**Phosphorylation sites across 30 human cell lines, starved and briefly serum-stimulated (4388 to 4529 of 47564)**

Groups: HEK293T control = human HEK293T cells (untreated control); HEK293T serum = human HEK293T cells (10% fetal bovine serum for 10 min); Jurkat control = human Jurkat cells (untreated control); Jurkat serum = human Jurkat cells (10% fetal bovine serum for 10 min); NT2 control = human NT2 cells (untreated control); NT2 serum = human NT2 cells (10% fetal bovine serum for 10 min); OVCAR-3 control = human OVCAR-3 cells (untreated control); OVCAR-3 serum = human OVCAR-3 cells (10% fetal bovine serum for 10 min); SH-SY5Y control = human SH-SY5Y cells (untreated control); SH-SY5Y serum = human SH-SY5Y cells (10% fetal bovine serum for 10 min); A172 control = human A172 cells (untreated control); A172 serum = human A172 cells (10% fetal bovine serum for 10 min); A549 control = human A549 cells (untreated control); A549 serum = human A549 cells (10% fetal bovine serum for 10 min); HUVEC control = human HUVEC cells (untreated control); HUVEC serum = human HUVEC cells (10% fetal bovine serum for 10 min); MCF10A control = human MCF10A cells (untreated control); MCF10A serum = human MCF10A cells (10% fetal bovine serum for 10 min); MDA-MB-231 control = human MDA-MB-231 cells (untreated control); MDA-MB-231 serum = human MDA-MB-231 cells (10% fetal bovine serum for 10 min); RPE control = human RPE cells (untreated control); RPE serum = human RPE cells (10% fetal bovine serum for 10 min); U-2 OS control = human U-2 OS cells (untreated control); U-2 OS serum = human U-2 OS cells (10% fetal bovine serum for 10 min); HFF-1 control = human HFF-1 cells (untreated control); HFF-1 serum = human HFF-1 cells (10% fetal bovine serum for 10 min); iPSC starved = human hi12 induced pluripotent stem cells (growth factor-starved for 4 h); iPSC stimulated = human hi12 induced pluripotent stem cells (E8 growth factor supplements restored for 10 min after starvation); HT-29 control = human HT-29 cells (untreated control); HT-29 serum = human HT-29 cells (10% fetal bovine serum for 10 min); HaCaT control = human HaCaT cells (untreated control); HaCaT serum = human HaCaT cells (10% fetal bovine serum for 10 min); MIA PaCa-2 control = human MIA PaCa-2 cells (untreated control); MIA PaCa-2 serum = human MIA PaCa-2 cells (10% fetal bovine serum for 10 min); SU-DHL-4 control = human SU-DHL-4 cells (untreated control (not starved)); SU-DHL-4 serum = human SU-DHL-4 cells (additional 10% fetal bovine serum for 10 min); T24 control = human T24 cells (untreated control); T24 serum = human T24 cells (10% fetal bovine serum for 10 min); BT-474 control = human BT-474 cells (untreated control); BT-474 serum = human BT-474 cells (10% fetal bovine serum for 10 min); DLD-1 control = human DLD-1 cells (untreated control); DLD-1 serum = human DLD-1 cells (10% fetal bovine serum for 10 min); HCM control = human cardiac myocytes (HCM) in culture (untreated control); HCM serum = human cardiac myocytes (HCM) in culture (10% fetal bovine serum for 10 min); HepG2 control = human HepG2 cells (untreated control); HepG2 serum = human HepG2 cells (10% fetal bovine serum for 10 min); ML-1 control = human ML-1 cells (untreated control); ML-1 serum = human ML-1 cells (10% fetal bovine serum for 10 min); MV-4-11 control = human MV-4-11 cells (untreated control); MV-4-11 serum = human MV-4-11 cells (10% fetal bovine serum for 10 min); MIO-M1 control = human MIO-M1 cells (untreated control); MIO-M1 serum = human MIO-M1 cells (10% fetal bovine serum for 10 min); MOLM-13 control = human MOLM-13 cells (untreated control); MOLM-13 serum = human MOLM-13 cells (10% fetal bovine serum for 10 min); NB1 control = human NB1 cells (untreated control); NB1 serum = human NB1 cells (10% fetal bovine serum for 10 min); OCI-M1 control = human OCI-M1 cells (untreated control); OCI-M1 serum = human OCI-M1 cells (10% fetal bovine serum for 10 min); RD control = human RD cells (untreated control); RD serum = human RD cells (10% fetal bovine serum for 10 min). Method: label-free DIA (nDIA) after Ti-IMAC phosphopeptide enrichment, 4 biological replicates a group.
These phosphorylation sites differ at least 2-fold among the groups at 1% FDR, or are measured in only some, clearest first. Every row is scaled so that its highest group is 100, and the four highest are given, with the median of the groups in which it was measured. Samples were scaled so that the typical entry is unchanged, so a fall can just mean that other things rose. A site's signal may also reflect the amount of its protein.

ANKS1A S626 [Q92625] — RD control (100), RD serum (89), HepG2 control (66), HepG2 serum (65), median of 60 (16)
MYOF T1781 [Q9NZM1] — HaCaT control (100), HaCaT serum (77), MDA-MB-231 serum (52), A172 control (52), median of 38 (12)
CSNK1D S356 [P48730] — HFF-1 control (100), HaCaT control (94), BT-474 control (50), HepG2 control (46), median of 50 (18)
TOM1L2 S160 [Q6ZVM7] — HaCaT serum (100), HaCaT control (75), MDA-MB-231 serum (29), HFF-1 serum (26), median of 46 (8)
RBL2 S672 [Q08999] — MV-4-11 control (100), MV-4-11 serum (91), MOLM-13 control (88), MOLM-13 serum (72), median of 56 (26)
STAU2 S440 [Q9NUL3] — NB1 serum (100), HCM serum (92), BT-474 serum (75), MOLM-13 serum (73), median of 58 (27)
PRAG1 S759 [Q86YV5] — SU-DHL-4 control (100), SU-DHL-4 serum (79), MV-4-11 serum (38), DLD-1 control (30), median of 36 (8)
C2CD5 S643 [Q86YS7] — MOLM-13 serum (100), MOLM-13 control (100), OCI-M1 serum (76), OCI-M1 control (68), median of 58 (11)
TNS1 S1550 [Q9HBL0] — HFF-1 control (100), HCM serum (94), HCM control (88), HFF-1 serum (68), median of 24 (24)
KDM2B S497 [Q8NHM5] — iPSC stimulated (100), NT2 serum (99), NT2 control (95), iPSC starved (86), median of 54 (6)
CRYAB S19 [P02511] — MIO-M1 serum (100), MIO-M1 control (95), HCM serum (41), HCM control (27), median of 12 (2)
PLIN3 S187 [O60664] — HFF-1 control (100), HFF-1 serum (59), RPE control (40), HCM control (30), median of 56 (6)
ROBO1 S1055 [Q9Y6N7] — HFF-1 control (100), HepG2 control (84), HepG2 serum (83), RPE control (72), median of 50 (23)
KLC3 S167 [Q6P597] — MCF10A control (100), HaCaT control (96), OVCAR-3 control (76), MCF10A serum (62), median of 36 (8)
BAG3 S279 [O95817] — OVCAR-3 control (100), MIA PaCa-2 control (69), OVCAR-3 serum (63), T24 control (53), median of 34 (6)
DERPC S143 [P0CG12] — HUVEC control (100), HUVEC serum (57), MCF10A control (11), iPSC starved (11), median of 24 (3)
TPD52L2 S149 [O43399] — T24 control (100), HCM control (98), HCM serum (95), MIO-M1 serum (83), median of 54 (16)
PROX1 S179 [Q92786] — HepG2 serum (100), SH-SY5Y control (93), HepG2 control (93), SH-SY5Y serum (91), median of 14 (3)
GLI1 S640 [P08151] — SU-DHL-4 control (100), SU-DHL-4 serum (86), U-2 OS serum (78), HCM serum (46), median of 26 (7)
SOX5 S439 [P35711] — OVCAR-3 serum (100), OVCAR-3 control (52), HepG2 serum (37), NB1 serum (35), median of 26 (5)
PLEKHF2 S16 [Q9H8W4] — MIO-M1 serum (100), SU-DHL-4 control (75), SU-DHL-4 serum (69), RPE serum (63), median of 52 (10)
PTPN14 S432 [Q15678] — A172 serum (100), HUVEC serum (91), HUVEC control (87), A172 control (72), median of 48 (23)
SEPTIN9 S30 [Q9UHD8] — RPE serum (100), HFF-1 serum (76), RPE control (65), MCF10A serum (64), median of 60 (19)
GPR39 S396 [O43194] — MDA-MB-231 control (100), A549 control (83), RPE serum (76), MDA-MB-231 serum (59), median of 30 (7)
PPP1R13L S357 [Q8WUF5] — BT-474 serum (100), HFF-1 serum (87), BT-474 control (86), DLD-1 serum (51), median of 38 (6)
NKX2-4 S271 [Q9H2Z4] — HEK293T control (100), HEK293T serum (77), NT2 control (51), NT2 serum (35), median of 10 (30)
SAMD4A S254 [Q9UPU9] — HUVEC serum (100), MDA-MB-231 serum (87), HFF-1 serum (83), HUVEC control (42), median of 32 (10)
DOCK1 T1772 [Q14185] — HCM serum (100), HFF-1 serum (75), ML-1 serum (72), HUVEC serum (42), median of 46 (3)
GGA2 S327 [Q9UJY4] — SU-DHL-4 control (100), SU-DHL-4 serum (69), MV-4-11 control (51), MV-4-11 serum (47), median of 40 (6)
BAZ1A T1547 [Q9NRL2] — HEK293T serum (100), MDA-MB-231 serum (95), HEK293T control (86), MOLM-13 serum (81), median of 56 (32)
BAZ1A S1339 [Q9NRL2] — HaCaT serum (100), MCF10A serum (99), MV-4-11 control (98), BT-474 serum (91), median of 54 (5)
KCT2 S229 [Q8NC54] — HepG2 control (100), HepG2 serum (100), RPE serum (6), MIO-M1 serum (5), median of 22 (2)
CAMSAP2 S439 [Q08AD1] — HCM control (100), HCM serum (85), DLD-1 control (35), ML-1 control (33), median of 42 (8)
PPHLN1 S161 [Q8NEY8] — T24 control (100), T24 serum (96), U-2 OS control (76), SH-SY5Y serum (75), median of 50 (11)
FANCE S249 [Q9HB96] — Jurkat serum (100), Jurkat control (96), HEK293T serum (93), HEK293T control (92), median of 60 (32)
ARHGAP42 S587 [A6NI28] — NB1 serum (100), ML-1 serum (82), RD serum (22), MIO-M1 serum (18), median of 44 (4)
NCOR1 S1263 [O75376] — HepG2 serum (100), HepG2 control (99), SU-DHL-4 control (94), MV-4-11 serum (87), median of 60 (25)
NAV2 S1264 [Q8IVL1] — RD control (100), HepG2 control (79), RD serum (79), NT2 control (71), median of 42 (11)
LRCH1 S536 [Q9Y2L9] — MDA-MB-231 serum (100), MOLM-13 serum (89), MDA-MB-231 control (79), MOLM-13 control (78), median of 58 (21)
REV3L S1724 [O60673] — HFF-1 serum (100), HFF-1 control (95), OVCAR-3 control (39), OVCAR-3 serum (38), median of 46 (16)
TANK S129 [Q92844] — HUVEC control (100), HT-29 control (88), HCM control (76), HT-29 serum (75), median of 28 (6)
PCF11 S494 [O94913] — SU-DHL-4 control (100), SU-DHL-4 serum (98), Jurkat control (94), SH-SY5Y control (84), median of 56 (14)
PLEC S149 [Q15149] — A549 control (100), A549 serum (100), HFF-1 control (99), MDA-MB-231 serum (96), median of 44 (29)
CTNND1 S171 [O60716] — HT-29 control (100), HT-29 serum (80), BT-474 control (71), HUVEC control (71), median of 44 (18)
SUGP1 S411 [Q8IWZ8] — HFF-1 serum (100), RPE serum (77), Jurkat control (75), MIA PaCa-2 serum (74), median of 60 (39)
UMPS S214 [P11172] — OVCAR-3 control (100), OVCAR-3 serum (92), iPSC starved (62), iPSC stimulated (62), median of 54 (18)
EIF4ENIF1 T769 [Q9NRA8] — NB1 control (100), HaCaT control (99), OVCAR-3 control (76), MIO-M1 control (76), median of 60 (31)
TOMM70 S96 [O94826] — A549 control (100), iPSC starved (78), iPSC stimulated (75), A549 serum (68), median of 26 (3)
RHBDF1 S51 [Q96CC6] — HFF-1 serum (100), HFF-1 control (88), ML-1 control (71), HCM control (64), median of 42 (13)
ITPKC S9 [Q96DU7] — MCF10A serum (100), ML-1 serum (37), MCF10A control (35), OVCAR-3 control (24), median of 44 (3)
FNDC3B S393 [Q53EP0] — HepG2 serum (100), HepG2 control (88), HCM control (79), MIO-M1 serum (67), median of 40 (5)
TBC1D2 S436 [Q9BYX2] — HaCaT serum (100), HaCaT control (86), A172 serum (81), T24 control (75), median of 42 (12)
KIF24 S636 [Q5T7B8] — OVCAR-3 serum (100), OVCAR-3 control (92), MDA-MB-231 control (74), MDA-MB-231 serum (57), median of 42 (8)
ABCC4 S629 [O15439] — SH-SY5Y control (100), SH-SY5Y serum (83), A549 control (82), A172 serum (77), median of 46 (24)
CD2AP S554 [Q9Y5K6] — OCI-M1 control (100), OCI-M1 serum (98), iPSC stimulated (88), DLD-1 serum (81), median of 22 (47)
RANBP2 S1128 [P49792] — MV-4-11 serum (100), MV-4-11 control (86), iPSC starved (48), iPSC stimulated (47), median of 60 (11)
CDC42BPG S1540 [Q6DT37] — BT-474 serum (100), BT-474 control (92), HaCaT control (38), DLD-1 control (33), median of 34 (6)
LRRC45 S661 [Q96CN5] — OVCAR-3 control (100), HaCaT control (91), iPSC starved (82), BT-474 control (76), median of 54 (13)
RB1 S612 [P06400] — SU-DHL-4 control (100), SU-DHL-4 serum (82), Jurkat control (46), Jurkat serum (42), median of 60 (7)
RBL1 T332 [P28749] — MOLM-13 serum (100), MOLM-13 control (98), MDA-MB-231 serum (97), MDA-MB-231 control (84), median of 56 (10)
TP53BP1 S119 [Q12888] — RD serum (100), RD control (84), RPE serum (77), ML-1 serum (65), median of 56 (12)
USP6NL S642 [Q92738] — SH-SY5Y control (100), SH-SY5Y serum (92), HepG2 serum (56), HepG2 control (52), median of 54 (17)
EPS15L1 S672 [Q9UBC2] — ML-1 serum (100), MV-4-11 control (74), T24 serum (65), MV-4-11 serum (56), median of 60 (11)
COL17A1 T387 [Q9UMD9] — MCF10A serum (100), MCF10A control (88), HaCaT control (38), HaCaT serum (37), median of 10 (2)
NADK S64 [O95544] — HT-29 control (100), ML-1 control (80), ML-1 serum (73), HepG2 control (71), median of 60 (12)
NCOR1 T2396 [O75376] — SU-DHL-4 control (100), HT-29 control (82), SU-DHL-4 serum (81), HT-29 serum (67), median of 52 (20)
PTPN6 Y564 [P29350] — MV-4-11 control (100), MV-4-11 serum (80), MOLM-13 control (51), MOLM-13 serum (28), median of 14 (9)
TBC1D30 S114 [Q9Y2I9] — HT-29 control (100), HT-29 serum (96), BT-474 control (91), BT-474 serum (88), median of 18 (9)
DMXL2 S326 [Q8TDJ6] — ML-1 serum (100), MV-4-11 serum (92), MV-4-11 control (72), MIO-M1 serum (65), median of 28 (12)
RECQL5 T839 [O94762] — SU-DHL-4 control (100), HaCaT control (92), SU-DHL-4 serum (85), HaCaT serum (77), median of 56 (6)
FSBP S193 [O95073] — HepG2 serum (100), HepG2 control (85), iPSC stimulated (65), iPSC starved (62), median of 36 (10)
ZFAND2B S183 [Q8WV99] — U-2 OS serum (100), MCF10A serum (94), A172 serum (70), RPE serum (67), median of 54 (27)
ARHGEF5 S1405 [Q12774] — MCF10A control (100), HT-29 control (88), HT-29 serum (85), MCF10A serum (68), median of 32 (17)
RAD51AP1 S294 [Q96B01] — NT2 control (100), NT2 serum (77), T24 control (58), iPSC starved (53), median of 50 (15)
TUT7 S939 [Q5VYS8] — OCI-M1 serum (100), OCI-M1 control (86), MOLM-13 serum (83), MOLM-13 control (68), median of 40 (9)
MKI67 T1719 [P46013] — DLD-1 serum (100), U-2 OS control (98), MIA PaCa-2 control (93), MIA PaCa-2 serum (91), median of 50 (25)
KIF4A T1181 [O95239] — U-2 OS control (100), U-2 OS serum (96), HaCaT serum (95), HaCaT control (90), median of 58 (52)
MBD6 S211 [Q96DN6] — HT-29 control (100), SU-DHL-4 control (78), MCF10A control (73), HT-29 serum (72), median of 32 (20)
DSP S2024 [P15924] — HaCaT control (100), HaCaT serum (92), MCF10A control (39), MCF10A serum (30), median of 28 (16)
MAP1A T576 [P78559] — A172 serum (100), A172 control (90), U-2 OS control (48), U-2 OS serum (44), median of 34 (13)
ZNF318 S237 [Q5VUA4] — SU-DHL-4 serum (100), SU-DHL-4 control (77), NB1 control (45), NB1 serum (42), median of 54 (5)
CTIF S299 [O43310] — HCM serum (100), HFF-1 serum (86), HCM control (59), RPE serum (37), median of 58 (10)
GTF2I S214 [P78347] — MV-4-11 control (100), MV-4-11 serum (94), SU-DHL-4 control (82), iPSC stimulated (76), median of 56 (24)
ARHGEF17 S764 [Q96PE2] — HFF-1 serum (100), HCM serum (80), HCM control (67), A172 control (53), median of 54 (11)
SCD S198 [O00767] — Jurkat control (100), Jurkat serum (95), HepG2 serum (44), HepG2 control (39), median of 48 (9)
SAMD9 S156 [Q5K651] — MCF10A serum (100), HaCaT serum (98), MCF10A control (57), OCI-M1 serum (55), median of 34 (18)
SOX5 S370 [P35711] — HepG2 control (100), HepG2 serum (99), OVCAR-3 control (85), OVCAR-3 serum (68), median of 28 (6)
BACC1 T161 [Q8IXM2] — iPSC stimulated (100), OCI-M1 control (75), OCI-M1 serum (72), MOLM-13 serum (69), median of 54 (10)
GPRIN1 S571 [Q7Z2K8] — SH-SY5Y serum (100), SH-SY5Y control (98), NB1 serum (85), NB1 control (79), median of 30 (14)
JCAD S770 [Q9P266] — HFF-1 control (100), HFF-1 serum (55), HUVEC control (38), HUVEC serum (34), median of 28 (7)
DMXL2 S1140 [Q8TDJ6] — MV-4-11 control (100), MV-4-11 serum (94), NB1 serum (83), NB1 control (78), median of 54 (15)
KIF1A S416 [Q12756] — BT-474 serum (100), BT-474 control (89), iPSC starved (72), iPSC stimulated (69), median of 20 (26)
MACF1 S7330 [Q9UPN3] — RPE serum (100), RPE control (82), MCF10A serum (80), HUVEC serum (71), median of 56 (25)
PRRT4 S641 [C9JH25] — SH-SY5Y control (100), SH-SY5Y serum (94), NB1 control (5), NB1 serum (4), median of 12 (<1)
RAPGEF6 S1070 [Q8TEU7] — MCF10A serum (100), HEK293T control (98), HEK293T serum (88), Jurkat serum (87), median of 54 (21)
BARD1 S186 [Q99728] — SU-DHL-4 serum (100), U-2 OS serum (75), NT2 serum (66), Jurkat serum (57), median of 48 (19)
CRYBG3 S931 [Q68DQ2] — HFF-1 serum (100), NB1 serum (63), DLD-1 serum (45), NB1 control (43), median of 58 (11)
DTX3L S221 [Q8TDB6] — OVCAR-3 control (100), OVCAR-3 serum (88), HaCaT serum (67), HaCaT control (61), median of 28 (6)
TOR1AIP1 S277 [Q5JTV8] — MCF10A serum (100), MCF10A control (92), RD control (37), RD serum (31), median of 18 (2)
CENPF T154 [P49454] — NB1 control (100), MIO-M1 control (82), SH-SY5Y control (74), NB1 serum (73), median of 52 (33)
FCHO2 S403 [Q0JRZ9] — OVCAR-3 control (100), OVCAR-3 serum (60), HT-29 serum (39), HaCaT control (39), median of 56 (2)
LIMK1 S298 [P53667] — SU-DHL-4 control (100), SU-DHL-4 serum (98), ML-1 serum (66), MIO-M1 serum (64), median of 52 (13)
MYLK S343 [Q15746] — HFF-1 serum (100), HFF-1 control (86), RPE serum (75), RPE control (47), median of 34 (2)
MCM10 S548 [Q7L590] — OCI-M1 serum (100), OCI-M1 control (92), HEK293T control (74), SH-SY5Y control (54), median of 46 (16)
TOR1AIP1 S305 [Q5JTV8] — MCF10A serum (100), MCF10A control (89), NB1 serum (79), NB1 control (75), median of 56 (21)
PGM5 S122 [Q15124] — RPE control (100), RPE serum (83), HCM control (67), MIO-M1 serum (64), median of 16 (10)
PAXX S134 [Q9BUH6] — HCM serum (100), MIO-M1 serum (84), HCM control (76), BT-474 control (24), median of 22 (9)
BAIAP2L1 S261 [Q9UHR4] — HT-29 serum (100), HT-29 control (99), A549 control (94), A549 serum (93), median of 48 (30)
CD99 S168 [P14209] — SU-DHL-4 serum (100), HFF-1 control (96), HFF-1 serum (89), A172 serum (75), median of 50 (18)
NUMB T304 [P49757] — HCM control (100), HCM serum (65), ML-1 control (38), NB1 control (34), median of 42 (12)
PPFIA1 T572 [Q13136] — HUVEC serum (100), HUVEC control (79), HFF-1 serum (77), iPSC stimulated (62), median of 56 (28)
SNRPG S66 [P62308] — HCM serum (100), HCM control (55), HUVEC control (36), HUVEC serum (35), median of 58 (5)
CSNK2A2 S288 [P19784] — HepG2 serum (100), HepG2 control (71), MIA PaCa-2 serum (54), MIA PaCa-2 control (47), median of 52 (11)
MAPK7 Y221 [Q13164] — RPE serum (100), RPE control (92), HepG2 serum (91), NB1 serum (77), median of 38 (24)
ARID1A S730 [O14497] — NT2 control (100), iPSC stimulated (94), iPSC starved (92), SH-SY5Y control (74), median of 52 (20)
BAIAP2L1 T257 [Q9UHR4] — HT-29 serum (100), HT-29 control (100), A549 control (96), A549 serum (96), median of 48 (30)
MAPRE2 S124 [Q15555] — SU-DHL-4 control (100), SU-DHL-4 serum (75), OCI-M1 serum (31), OCI-M1 control (30), median of 14 (2)
APBB1IP S526 [Q7Z5R6] — SU-DHL-4 control (100), SU-DHL-4 serum (81), MV-4-11 control (51), MV-4-11 serum (46), median of 16 (17)
PHLDB2 S563 [Q86SQ0] — T24 serum (100), MCF10A serum (83), HCM serum (65), U-2 OS serum (61), median of 36 (22)
RANBP2 S1715 [P49792] — HepG2 serum (100), DLD-1 serum (79), HCM serum (62), MCF10A serum (59), median of 50 (11)
ARID5B S1032 [Q14865] — HFF-1 control (100), HFF-1 serum (84), HCM control (58), RPE control (54), median of 56 (22)
KIAA1217 S1794 [Q5T5P2] — HCM control (100), MCF10A serum (97), MCF10A control (90), HCM serum (89), median of 36 (26)
RPGR S961 [Q92834] — HUVEC control (100), NT2 serum (98), NT2 control (98), HEK293T serum (90), median of 60 (9)
TBC1D1 T505 [Q86TI0] — MIO-M1 control (100), MIO-M1 serum (70), U-2 OS serum (65), RPE control (62), median of 38 (3)
FLNB S2481 [O75369] — HUVEC serum (100), HUVEC control (64), MCF10A control (61), MDA-MB-231 control (43), median of 26 (10)
BAG4 S179 [O95429] — SU-DHL-4 control (100), HaCaT control (93), SU-DHL-4 serum (87), HaCaT serum (66), median of 56 (5)
MYH14 S45 [Q7Z406] — HT-29 control (100), HT-29 serum (76), HaCaT control (73), BT-474 control (33), median of 20 (6)
KIAA1217 S1899 [Q5T5P2] — MCF10A serum (100), HaCaT control (97), MCF10A control (90), HCM serum (81), median of 42 (14)
SBF2 T1125 [Q86WG5] — HCM control (100), HCM serum (95), SH-SY5Y control (26), SH-SY5Y serum (24), median of 28 (6)
SUCO S1226 [Q9UBS9] — RPE control (100), HT-29 control (85), HT-29 serum (83), NB1 serum (61), median of 60 (23)
OSBPL10 S188 [Q9BXB5] — ML-1 serum (100), OVCAR-3 serum (75), OVCAR-3 control (63), MIO-M1 serum (63), median of 32 (10)
DDX54 T814 [Q8TDD1] — OCI-M1 control (100), OCI-M1 serum (90), MIA PaCa-2 control (37), iPSC stimulated (37), median of 52 (13)
LRBA S1135 [P50851] — Jurkat serum (100), OCI-M1 serum (85), Jurkat control (80), MCF10A serum (78), median of 52 (17)
WNK1 S382 [Q9H4A3] — MIA PaCa-2 control (100), MIA PaCa-2 serum (80), MIO-M1 serum (67), MIO-M1 control (45), median of 50 (11)
ATRX S889 [P46100] — T24 serum (100), SH-SY5Y control (55), T24 control (46), MIA PaCa-2 serum (46), median of 58 (20)
DHX9 S688 [Q08211] — RD control (100), ML-1 serum (86), ML-1 control (76), RD serum (62), median of 58 (12)
PDHA1 S232 [P08559] — HepG2 serum (100), HepG2 control (88), ML-1 serum (42), ML-1 control (35), median of 58 (13)
ZNF618 S216 [Q5T7W0] — HUVEC serum (100), HUVEC control (60), SH-SY5Y serum (55), A549 serum (33), median of 50 (5)
PASK S939 [Q96RG2] — NT2 control (100), NT2 serum (93), MV-4-11 control (76), MV-4-11 serum (70), median of 34 (13)
OBI1 S719 [Q5W0B1] — Jurkat control (100), Jurkat serum (98), SU-DHL-4 control (86), MDA-MB-231 control (85), median of 50 (40)
PTPDC1 S505 [A2A3K4] — MDA-MB-231 control (100), MDA-MB-231 serum (92), NB1 serum (82), NB1 control (81), median of 52 (5)
FAM117A S355 [Q9C073] — OCI-M1 serum (100), OCI-M1 control (81), MV-4-11 serum (32), OVCAR-3 serum (31), median of 38 (4)